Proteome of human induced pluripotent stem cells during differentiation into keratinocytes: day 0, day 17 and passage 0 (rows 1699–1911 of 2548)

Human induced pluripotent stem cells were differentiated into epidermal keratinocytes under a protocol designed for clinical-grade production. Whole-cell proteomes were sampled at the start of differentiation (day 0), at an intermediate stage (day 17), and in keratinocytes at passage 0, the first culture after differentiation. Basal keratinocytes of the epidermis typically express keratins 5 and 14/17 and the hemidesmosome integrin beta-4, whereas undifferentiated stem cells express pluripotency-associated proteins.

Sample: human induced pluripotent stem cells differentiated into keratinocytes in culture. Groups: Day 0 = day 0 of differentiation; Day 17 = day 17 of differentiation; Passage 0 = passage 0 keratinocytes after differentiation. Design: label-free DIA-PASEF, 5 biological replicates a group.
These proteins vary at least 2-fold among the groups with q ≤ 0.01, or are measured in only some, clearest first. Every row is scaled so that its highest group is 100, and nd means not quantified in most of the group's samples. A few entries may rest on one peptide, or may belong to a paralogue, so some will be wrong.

symbol	Day 0	Day 17	Passage 0
MECR	41	100	66
PIGM	33	76	100
TRIM22	39	44	100
EIF1	100	26	66
PHAX	100	45	69
RPAP2	100	43	51
NAP1L1	100	50	49
ATF7	62	34	100
SIK2	36	86	100
DOCK5	50	41	100
RAB6A	32	100	76
OLFM2	100	36	54
MCRS1	100	43	51
PLBD2	43	100	53
GTF3C5	100	50	56
ACTA1	46	100	94
ACTR1A	48	100	89
ABR	43	87	100
MYO5A	44	69	100
FHOD1	100	69	47
B3GLCT	41	48	100
TSEN54	100	39	75
PPP1R7	48	100	85
ARSB	51	100	41
FRYL	49	76	100
TDP1	100	52	45
ZNF326	100	48	52
DCUN1D1	46	100	74
APMAP	41	100	63
LPCAT4	63	100	41
QTRT2	100	49	53
LIMD2	100	36	60
L3HYPDH	44	43	100
PLGRKT	34	100	87
LIG4	46	92	100
TBPL1	100	43	44
DSE	41	81	100
HDAC2	100	49	53
CERS6	43	86	100
PROCR	56	40	100
FOXN3	100	35	51
COA3	66	45	100
APIP	95	100	46
LIMS1	43	93	100
HSDL2	45	100	93
MTHFD2	100	38	45
CLCC1	47	100	96
GNG12	31	40	100
PRKAB2	39	88	100
RETREG3	44	100	92
ASNS	100	32	29
RNASEH2A	100	41	66
LAMP1	32	100	56
SLC7A1	81	39	100
CLEC16A	47	92	100
EIF2AK4	100	48	63
NIP7	100	41	82
KANSL1	100	38	59
PLCG1	100	45	71
USP36	100	35	45
ATPAF1	100	42	65
NSL1	100	50	48
SCP2	44	87	100
SYNGR3	100	54	22
PRRC2B	93	48	100
STK3	47	100	55
MTRES1	35	100	60
ZSWIM8	46	66	100
RABEP2	27	100	48
RHBDD1	39	100	82
PWP1	100	44	63
EHHADH	43	58	100
FHIP2B	39	60	100
FAM118B	100	59	46
SH3BGRL3	39	85	100
TRMT112	100	39	48
GNAO1	100	39	60
EBNA1BP2	100	49	59
SNX14	47	98	100
AP4B1	39	73	100
CDK18	100	36	58
STAU2	100	54	46
ADARB1	41	100	98
SIRT3	45	100	75
CROCC	100	45	55
PDCD6IP	49	100	71
TRIR	91	36	100
MFSD1	37	100	85
COASY	49	100	96
GSTA4	33	47	100
POLE2	100	49	39
CARS2	48	100	89
SUCLG1	46	100	90
NUDT2	50	86	100
USP43	38	100	56
TNPO2	48	82	100
PEX6	41	76	100
SEC22A	38	100	81
ANKRD50	49	100	76
UBXN6	45	87	100
LIN7C	57	100	35
ZCCHC9	100	36	53
FCF1	100	39	47
SRFBP1	100	46	50
TMEM167A	43	100	85
GOLGB1	43	100	80
RUSF1	45	100	53
GATAD1	100	54	49
LAP3	48	56	100
HSPA9	100	52	49
PRDX3	90	100	46
HSPA2	83	100	45
TACC2	52	40	100
PARN	100	50	64
CHD8	100	50	60
SPHK2	57	100	38
TMED7	45	100	93
EIF4B	100	40	57
SLC35A2	33	100	57
GDPD1	77	100	44
LIMK2	48	72	100
PHF8	100	67	47
GATD1	43	100	74
CTIF	39	99	100
FN3KRP	42	84	100
GPAM	100	43	79
UCK2	100	39	40
MATR3	100	50	48
FKBP5	100	35	82
MYG1	100	50	48
NCL	100	45	43
PHF3	100	49	62
TMED10	47	100	93
MMP14	41	100	87
GAS6	37	100	82
FADS2	100	41	51
TRAP1	100	59	47
JPH2	38	63	100
OFD1	100	44	48
SURF4	41	100	85
MME	55	100	28
UBXN4	47	100	86
PBK	74	47	100
CDH3	100	44	82
WDR1	45	75	100
ALDH4A1	47	100	48
CAP1	49	100	99
DDX51	100	45	58
SASH1	39	79	100
NOSIP	100	42	61
CORO1A	100	33	43
TCAF1	44	98	100
PKMYT1	100	42	95
CEP55	100	38	59
CHMP4C	38	90	100
MYD88	43	89	100
WWP2	100	44	68
SEC24B	48	87	100
TMEM65	37	95	100
TOPBP1	100	44	60
HAT1	100	49	71
SAR1B	36	100	65
LETMD1	45	100	91
PNMA8A	100	39	57
PSME3IP1	100	46	69
AP3S2	100	41	42
TMF1	45	100	72
ALDOC	100	43	45
CAB39L	38	100	52
GNAI1	46	79	100
MLH1	100	45	60
TMX1	100	60	45
TWF2	46	90	100
WDR13	48	100	86
SLC38A1	100	43	49
SNX12	49	100	87
GRHL2	43	100	84
ACTR1B	36	100	59
KLHL7	100	38	35
MGAT2	42	73	100
EPC2	100	45	45
MPV17L2	100	33	87
NDUFAF7	100	84	44
HAX1	100	40	37
POLRMT	100	43	44
HNRNPA1	100	60	47
NR3C1	39	55	100
DOCK11	55	100	49
VAMP3	26	100	86
ACSF3	45	100	76
LYN	100	91	39
CENPE	100	31	55
DNASE2	41	100	47
PTGR2	45	100	59
MTHFR	39	100	49
AMACR	43	100	74
POFUT1	50	80	100
GRSF1	100	44	60
CWF19L2	100	48	51
STK10	46	71	100
MMADHC	100	34	56
TLE1	100	47	45
CALR	50	75	100
TRIM3	49	100	93
NMNAT1	37	100	80
PHKB	47	89	100
ANOS1	100	40	41
TECR	48	100	87
NDE1	45	62	100
CCDC97	100	44	53
HIBCH	49	70	100
PPT1	100	98	49
IER3IP1	38	71	100